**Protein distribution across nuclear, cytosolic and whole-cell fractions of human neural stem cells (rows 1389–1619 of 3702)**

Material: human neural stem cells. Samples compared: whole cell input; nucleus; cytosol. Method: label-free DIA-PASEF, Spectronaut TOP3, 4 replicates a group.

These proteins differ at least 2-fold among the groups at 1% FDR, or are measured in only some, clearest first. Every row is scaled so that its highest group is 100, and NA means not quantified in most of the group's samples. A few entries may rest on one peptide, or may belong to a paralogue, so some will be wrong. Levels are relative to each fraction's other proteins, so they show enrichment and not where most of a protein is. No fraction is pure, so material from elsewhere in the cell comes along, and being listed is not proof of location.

| symbol | name | whole cell input | nucleus | cytosol |
| --- | --- | --- | --- | --- |
| ADPRS | ADP-ribosylhydrolase ARH3 | 89 | 26 | 100 |
| ME1 | NADP-dependent malic enzyme | 76 | 14 | 100 |
| H1-5 | Histone H1.5 | 50 | 100 | 26 |
| NUDCD3 | NudC domain-containing protein 3 | 85 | 29 | 100 |
| EPRS1 | Bifunctional glutamate/proline--tRNA ligase | 87 | 34 | 100 |
| AIMP2 | Aminoacyl tRNA synthase complex-interacting multifunctional protein 2 | 97 | 34 | 100 |
| TAF5L | TAF5-like RNA polymerase II p300/CBP-associated factor-associated factor 65 kDa subunit 5L | 42 | 100 | 34 |
| VIRMA | Protein virilizer homolog | 22 | 100 | 21 |
| NOC3L | Nucleolar complex protein 3 homolog | 35 | 100 | 21 |
| UTP11 | Probable U3 small nucleolar RNA-associated protein 11 | 31 | 100 | 24 |
| CENPL | Centromere protein L | 19 | 100 | 18 |
| ARL1 | ADP-ribosylation factor-like protein 1 | 88 | 29 | 100 |
| MAU2 | MAU2 chromatid cohesion factor homolog | 22 | 100 | 19 |
| FLYWCH1 | FLYWCH-type zinc finger-containing protein 1 | 28 | 100 | 27 |
| ARVCF | Splicing regulator ARVCF | 45 | 100 | 30 |
| SNRPB | Small nuclear ribonucleoprotein-associated proteins B and B' | 34 | 100 | 34 |
| RARS1 | Arginine--tRNA ligase, cytoplasmic | 90 | 37 | 100 |
| CBR1 | Carbonyl reductase [NADPH] 1 | 87 | 26 | 100 |
| SPIN4 | Spindlin-4 | 31 | 100 | 14 |
| MPRIP | Myosin phosphatase Rho-interacting protein | 32 | 100 | 28 |
| AK2 | Adenylate kinase 2, mitochondrial | 90 | 27 | 100 |
| ZFHX4 | Zinc finger homeobox protein 4 | 24 | 100 | 12 |
| CRMP1 | Dihydropyrimidinase-related protein 1 | 91 | 26 | 100 |
| SMS | Spermine synthase | 91 | 27 | 100 |
| FKBP10 | Peptidyl-prolyl cis-trans isomerase FKBP10 | 92 | 25 | 100 |
| CAMK1 | Calcium/calmodulin-dependent protein kinase type 1 | 72 | 24 | 100 |
| LCMT1 | Leucine carboxyl methyltransferase 1 | 87 | 24 | 100 |
| TTC4 | Tetratricopeptide repeat protein 4 | 68 | 28 | 100 |
| PAK1IP1 | p21-activated protein kinase-interacting protein 1 | 30 | 100 | 27 |
| FIZ1 | Flt3-interacting zinc finger protein 1 | 49 | 100 | 25 |
| PSMB1 | Proteasome subunit beta type-1 | 83 | 28 | 100 |
| PPP4C | Serine/threonine-protein phosphatase 4 catalytic subunit | 90 | 29 | 100 |
| TFG | Protein TFG | 97 | 23 | 100 |
| AMPH | Amphiphysin | 81 | 26 | 100 |
| MORC3 | MORC family CW-type zinc finger protein 3 | 39 | 100 | 13 |
| RRS1 | Ribosome biogenesis regulatory protein homolog | 31 | 100 | 21 |
| CELF5 | CUGBP Elav-like family member 5 | 29 | 100 | 21 |
| GOT1 | Aspartate aminotransferase, cytoplasmic | 91 | 23 | 100 |
| PPP6R1 | Serine/threonine-protein phosphatase 6 regulatory subunit 1 | 71 | 31 | 100 |
| TCF20 | Transcription factor 20 | 23 | 100 | 24 |
| ERAP1 | Endoplasmic reticulum aminopeptidase 1 | 100 | 25 | 100 |
| DCTN1 | Dynactin subunit 1 | 90 | 31 | 100 |
| RPF1 | Ribosome production factor 1 | 27 | 100 | 28 |
| DEAF1 | Deformed epidermal autoregulatory factor 1 homolog | 26 | 100 | 21 |
| ALDH16A1 | Aldehyde dehydrogenase family 16 member A1 | 88 | 27 | 100 |
| EIF3H | Eukaryotic translation initiation factor 3 subunit H | 80 | 31 | 100 |
| RIMOC1 | RAB7A-interacting MON1-CCZ1 complex subunit 1 | 86 | 26 | 100 |
| NME1 | Nucleoside diphosphate kinase A | 97 | 21 | 100 |
| CENPT | Centromere protein T | 40 | 100 | 25 |
| ELF2 | ETS-related transcription factor Elf-2 | 25 | 100 | 13 |
| KLC4 | Kinesin light chain 4 | 75 | 25 | 100 |
| ANLN | Anillin | 50 | 100 | 29 |
| GFM1 | Elongation factor G, mitochondrial | 91 | 25 | 100 |
| BRAF | Serine/threonine-protein kinase B-raf | 77 | 24 | 100 |
| PHGDH | D-3-phosphoglycerate dehydrogenase | 87 | 26 | 100 |
| RPL8 | Large ribosomal subunit protein uL2 | 94 | 32 | 100 |
| IMP4 | U3 small nucleolar ribonucleoprotein protein IMP4 | 25 | 100 | 27 |
| CLUH | Clustered mitochondria protein homolog | 81 | 30 | 100 |
| TP53I3 | Quinone oxidoreductase PIG3 | 84 | 24 | 100 |
| NPEPPS | Puromycin-sensitive aminopeptidase | 91 | 25 | 100 |
| PGRMC2 | Membrane-associated progesterone receptor component 2 | 57 | 100 | 30 |
| GAR1 | H/ACA ribonucleoprotein complex subunit 1 | 24 | 100 | 26 |
| BUD13 | BUD13 homolog | 36 | 100 | 37 |
| TERF1 | Telomeric repeat-binding factor 1 | 35 | 100 | 29 |
| GSTP1 | Glutathione S-transferase P | 92 | 25 | 100 |
| AARS2 | Alanine--tRNA ligase, mitochondrial | 92 | 28 | 100 |
| PFDN5 | Prefoldin subunit 5 | 74 | 28 | 100 |
| DDX5 | Probable ATP-dependent RNA helicase DDX5 | 42 | 100 | 34 |
| INTS15 | Integrator complex subunit 15 | 34 | 100 | 26 |
| USP36 | Ubiquitin carboxyl-terminal hydrolase 36 | 24 | 100 | 23 |
| SELENOO | Protein adenylyltransferase SelO, mitochondrial | 72 | 29 | 100 |
| IDH3G | Isocitrate dehydrogenase [NAD] subunit gamma, mitochondrial | 82 | 29 | 100 |
| PSMA6 | Proteasome subunit alpha type-6 | 90 | 26 | 100 |
| COPG1 | Coatomer subunit gamma-1 | 80 | 29 | 100 |
| ISYNA1 | Inositol-3-phosphate synthase 1 | 89 | 25 | 100 |
| ALDOA | Fructose-bisphosphate aldolase A | 94 | 24 | 100 |
| NLN | Neurolysin, mitochondrial | 85 | 26 | 100 |
| TAF6 | Transcription initiation factor TFIID subunit 6 | 39 | 100 | 33 |
| NID1 | Nidogen-1 | 31 | 100 | 25 |
| ABCC1 | Multidrug resistance-associated protein 1 | 42 | 100 | 27 |
| SRI | Sorcin | 100 | 18 | 89 |
| CYBA | Cytochrome b-245 light chain | 45 | 100 | 24 |
| ENO2 | Gamma-enolase | 99 | 25 | 100 |
| PSMA4 | Proteasome subunit alpha type-4 | 92 | 26 | 100 |
| ZNF608 | Zinc finger protein 608 | 36 | 100 | 29 |
| UROD | Uroporphyrinogen decarboxylase | 81 | 21 | 100 |
| IQGAP2 | Ras GTPase-activating-like protein IQGAP2 | 83 | 27 | 100 |
| FBXO7 | F-box only protein 7 | 88 | 33 | 100 |
| ARHGEF10 | Rho guanine nucleotide exchange factor 10 | 81 | 30 | 100 |
| LRRC8A | Volume-regulated anion channel subunit LRRC8A | 43 | 100 | 28 |
| XPO7 | Exportin-7 | 97 | 22 | 100 |
| LYPLA1 | Acyl-protein thioesterase 1 | 80 | 29 | 100 |
| APEX1 | DNA repair nuclease/redox regulator APEX1 | 46 | 100 | 35 |
| NFAT5 | Nuclear factor of activated T-cells 5 | 22 | 100 | 21 |
| RPS4X | Small ribosomal subunit protein eS4, X isoform | 100 | 37 | 93 |
| CAP1 | Adenylyl cyclase-associated protein 1 | 86 | 25 | 100 |
| UTY | Histone demethylase UTY | 28 | 100 | 25 |
| LETM2 | LETM1 domain-containing protein LETM2, mitochondrial | 74 | 25 | 100 |
| CENPI | Centromere protein I | 23 | 100 | 23 |
| MINPP1 | Multiple inositol polyphosphate phosphatase 1 | 91 | 24 | 100 |
| FIP1L1 | Pre-mRNA 3'-end-processing factor FIP1 | 41 | 100 | 28 |
| PSMD1 | 26S proteasome non-ATPase regulatory subunit 1 | 87 | 29 | 100 |
| UBAC1 | Ubiquitin-associated domain-containing protein 1 | 83 | 26 | 100 |
| HAGH | Hydroxyacylglutathione hydrolase, mitochondrial | 75 | 27 | 100 |
| PHC3 | Polyhomeotic-like protein 3 | 35 | 100 | 28 |
| IMPDH2 | Inosine-5'-monophosphate dehydrogenase 2 | 72 | 25 | 100 |
| BOD1L1 | Biorientation of chromosomes in cell division protein 1-like 1 | 52 | 100 | 33 |
| PCDH18 | Protocadherin-18 | 64 | 100 | 15 |
| NOL4L | Nucleolar protein 4-like | 44 | 100 | 31 |
| SF1 | Splicing factor 1 | 55 | 100 | 34 |
| WASHC4 | WASH complex subunit 4 | 77 | 31 | 100 |
| QARS1 | Glutamine--tRNA ligase | 83 | 37 | 100 |
| GALM | Galactose mutarotase | 79 | 22 | 100 |
| CACNG6 | Voltage-dependent calcium channel gamma-6 subunit | 85 | 25 | 100 |
| CENPC | Centromere protein C | 16 | 100 | 14 |
| CTPS1 | CTP synthase 1 | 100 | 26 | 94 |
| UBE2Z | Ubiquitin-conjugating enzyme E2 Z | 93 | 24 | 100 |
| ZBTB3 | Zinc finger and BTB domain-containing protein 3 | 27 | 100 | 24 |
| PAIP1 | Polyadenylate-binding protein-interacting protein 1 | 95 | 33 | 100 |
| NABP2 | SOSS complex subunit B1 | 48 | 100 | 26 |
| HIBADH | 3-hydroxyisobutyrate dehydrogenase, mitochondrial | 83 | 22 | 100 |
| DYNC1H1 | Cytoplasmic dynein 1 heavy chain 1 | 84 | 30 | 100 |
| VPS35 | Vacuolar protein sorting-associated protein 35 | 77 | 28 | 100 |
| BLVRA | Biliverdin reductase A | 89 | 23 | 100 |
| DLGAP4 | Disks large-associated protein 4 | 100 | 26 | 100 |
| CLIC1 | Chloride intracellular channel protein 1 | 90 | 24 | 100 |
| TLN1 | Talin-1 | 80 | 29 | 100 |
| HEBP1 | Heme-binding protein 1 | 80 | 19 | 100 |
| CSNK1D | Casein kinase I isoform delta | 38 | 100 | 37 |
| FHOD3 | FH1/FH2 domain-containing protein 3 | 36 | 100 | 32 |
| LPP | Lipoma-preferred partner | 78 | 27 | 100 |
| SNRPF | Small nuclear ribonucleoprotein F | 36 | 100 | 38 |
| UBL4A | Ubiquitin-like protein 4A | 84 | 29 | 100 |
| ZNF280D | Zinc finger protein 280D | 18 | 100 | 15 |
| FOXK2 | Forkhead box protein K2 | 34 | 100 | 20 |
| TBC1D17 | TBC1 domain family member 17 | 85 | 28 | 100 |
| PSMB7 | Proteasome subunit beta type-7 | 87 | 27 | 100 |
| PSMD6 | 26S proteasome non-ATPase regulatory subunit 6 | 96 | 28 | 100 |
| DDHD2 | Triacylglycerol hydrolase DDHD2 | 85 | 26 | 100 |
| PANK2 | Pantothenate kinase 2, mitochondrial | 83 | 30 | 100 |
| KAT14 | Cysteine-rich protein 2-binding protein | 33 | 100 | 25 |
| DHTKD1 | 2-oxoadipate dehydrogenase complex component E1 | 90 | 24 | 100 |
| IPO13 | Importin-13 | 80 | 24 | 100 |
| ACTN2 | Alpha-actinin-2 | 24 | 100 | 26 |
| TUBB2B | Tubulin beta-2B chain | 87 | 31 | 100 |
| MCCC2 | Methylcrotonoyl-CoA carboxylase beta chain, mitochondrial | 86 | 27 | 100 |
| EIF3G | Eukaryotic translation initiation factor 3 subunit G | 89 | 30 | 100 |
| SVIL | Supervillin | 47 | 100 | 27 |
| SMARCAL1 | SWI/SNF-related matrix-associated actin-dependent regulator of chromatin subfamily A-like protein 1 | 34 | 100 | 33 |
| FBN1 | Fibrillin-1 | 19 | 100 | 31 |
| THOC2 | THO complex subunit 2 | 23 | 100 | 29 |
| CTDP1 | RNA polymerase II subunit A C-terminal domain phosphatase | 76 | 29 | 100 |
| PAPOLA | Poly(A) polymerase alpha | 94 | 26 | 100 |
| COMMD1 | COMM domain-containing protein 1 | 78 | 29 | 100 |
| ACAT2 | Acetyl-CoA acetyltransferase, cytosolic | 96 | 23 | 100 |
| DHX9 | ATP-dependent RNA helicase A | 32 | 100 | 34 |
| RPA3 | Replication protein A 14 kDa subunit | 35 | 100 | 37 |
| CBL | E3 ubiquitin-protein ligase CBL | 68 | 28 | 100 |
| ARMC9 | LisH domain-containing protein ARMC9 | 97 | 30 | 100 |
| YARS1 | Tyrosine--tRNA ligase, cytoplasmic | 88 | 26 | 100 |
| HSP90AB2P | Putative heat shock protein HSP 90-beta 2 | 96 | 25 | 100 |
| DR1 | Protein Dr1 | 40 | 100 | 33 |
| PLCB4 | 1-phosphatidylinositol 4,5-bisphosphate phosphodiesterase beta-4 | 27 | 100 | 25 |
| RIDA | 2-iminobutanoate/2-iminopropanoate deaminase | 86 | 24 | 100 |
| COMMD5 | COMM domain-containing protein 5 | 75 | 26 | 100 |
| MAT2A | S-adenosylmethionine synthase isoform type-2 | 91 | 27 | 100 |
| DBN1 | Drebrin | 33 | 100 | 33 |
| AKR1A1 | Aldo-keto reductase family 1 member A1 | 84 | 25 | 100 |
| CCDC124 | Coiled-coil domain-containing protein 124 | 39 | 100 | 29 |
| SOX12 | Transcription factor SOX-12 | 38 | 100 | 28 |
| CLPP | ATP-dependent Clp protease proteolytic subunit, mitochondrial | 86 | 29 | 100 |
| WDR73 | Integrator complex assembly factor WDR73 | 82 | 25 | 100 |
| HNRNPK | Heterogeneous nuclear ribonucleoprotein K | 39 | 100 | 36 |
| LTA4H | Leukotriene A-4 hydrolase | 100 | 23 | 100 |
| ALDH5A1 | Succinate-semialdehyde dehydrogenase, mitochondrial | 95 | 27 | 100 |
| PAK4 | Serine/threonine-protein kinase PAK 4 | 44 | 100 | 33 |
| TCEAL5 | Transcription elongation factor A protein-like 5 | 100 | 24 | 97 |
| GORASP2 | Golgi reassembly-stacking protein 2 | 78 | 24 | 100 |
| AGRN | Agrin | 31 | 100 | 26 |
| ZBED5 | Zinc finger BED domain-containing protein 5 | 46 | 100 | 34 |
| FKBP5 | Peptidyl-prolyl cis-trans isomerase FKBP5 | 96 | 32 | 100 |
| ARHGAP42 | Rho GTPase-activating protein 42 | 32 | 100 | 27 |
| ATG5 | Autophagy protein 5 | 82 | 26 | 100 |
| CREM | cAMP-responsive element modulator | 27 | 100 | NA |
| RBBP9 | Serine hydrolase RBBP9 | 63 | 25 | 100 |
| FOXM1 | Forkhead box protein M1 | 36 | 100 | 30 |
| MLLT10 | Protein AF-10 | 37 | 100 | 31 |
| PPM1E | Protein phosphatase 1E | 90 | 26 | 100 |
| EDC3 | Enhancer of mRNA-decapping protein 3 | 81 | 36 | 100 |
| NT5C3B | 7-methylguanosine phosphate-specific 5'-nucleotidase | 90 | 25 | 100 |
| CCDC22 | Coiled-coil domain-containing protein 22 | 81 | 29 | 100 |
| PHF6 | PHD finger protein 6 | 36 | 100 | 39 |
| DERA | Deoxyribose-phosphate aldolase | 78 | 29 | 100 |
| TSEN2 | tRNA-splicing endonuclease subunit Sen2 | 93 | 30 | 100 |
| CBFB | Core-binding factor subunit beta | 85 | 23 | 100 |
| PAK1 | Serine/threonine-protein kinase PAK 1 | 88 | 27 | 100 |
| ARHGEF7 | Rho guanine nucleotide exchange factor 7 | 88 | 37 | 100 |
| FNTB | Protein farnesyltransferase subunit beta | 80 | 29 | 100 |
| TRAPPC6B | Trafficking protein particle complex subunit 6B | 72 | 30 | 100 |
| CDC23 | Cell division cycle protein 23 homolog | 38 | 100 | 29 |
| NT5DC1 | 5'-nucleotidase domain-containing protein 1 | 91 | 26 | 100 |
| GPT2 | Alanine aminotransferase 2 | 90 | 37 | 100 |
| RELA | Transcription factor p65 | 90 | 28 | 100 |
| PRDX2 | Peroxiredoxin-2 | 100 | 24 | 99 |
| EIF2AK2 | Interferon-induced, double-stranded RNA-activated protein kinase | 31 | 100 | 35 |
| ZBTB5 | Zinc finger and BTB domain-containing protein 5 | 70 | 100 | 29 |
| AP1S2 | AP-1 complex subunit sigma-2 | 78 | 32 | 100 |
| INTS5 | Integrator complex subunit 5 | 30 | 100 | 23 |
| CELF2 | CUGBP Elav-like family member 2 | 35 | 100 | 26 |
| BRAT1 | Integrator complex assembly factor BRAT1 | 84 | 31 | 100 |
| SPRYD4 | SPRY domain-containing protein 4 | 100 | 34 | 96 |
| MAP2K4 | Dual specificity mitogen-activated protein kinase kinase 4 | 83 | 28 | 100 |
| TEDC2 | Tubulin epsilon and delta complex protein 2 | 39 | 100 | 30 |
| MAP2K2 | Dual specificity mitogen-activated protein kinase kinase 2 | 79 | 27 | 100 |
| WRNIP1 | ATPase WRNIP1 | 75 | 30 | 100 |
| FPGS | Folylpolyglutamate synthase, mitochondrial | 62 | 27 | 100 |
| MIER2 | Mesoderm induction early response protein 2 | 33 | 100 | 30 |
| VAC14 | Protein VAC14 homolog | 80 | 26 | 100 |
| PABPC4 | Polyadenylate-binding protein 4 | 79 | 35 | 100 |
| TRIM24 | Transcription intermediary factor 1-alpha | 49 | 100 | 18 |
| RASA1 | Ras GTPase-activating protein 1 | 86 | 31 | 100 |
| UBA1 | Ubiquitin-like modifier-activating enzyme 1 | 89 | 25 | 100 |
| NLE1 | Notchless protein homolog 1 | 37 | 100 | 35 |
| ZNF407 | Zinc finger protein 407 | 36 | 100 | 28 |
| LRRC20 | Leucine-rich repeat-containing protein 20 | 90 | 22 | 100 |
| USP8 | Ubiquitin carboxyl-terminal hydrolase 8 | 90 | 33 | 100 |
| RRP1 | Ribosomal RNA processing protein 1 homolog A | 34 | 100 | 29 |
| CARM1 | Histone-arginine methyltransferase CARM1 | 86 | 27 | 100 |
| SPIN3 | Spindlin-3 | 32 | 100 | 29 |
| MKLN1 | Muskelin | 75 | 31 | 100 |
| ENO3 | Beta-enolase | 83 | 23 | 100 |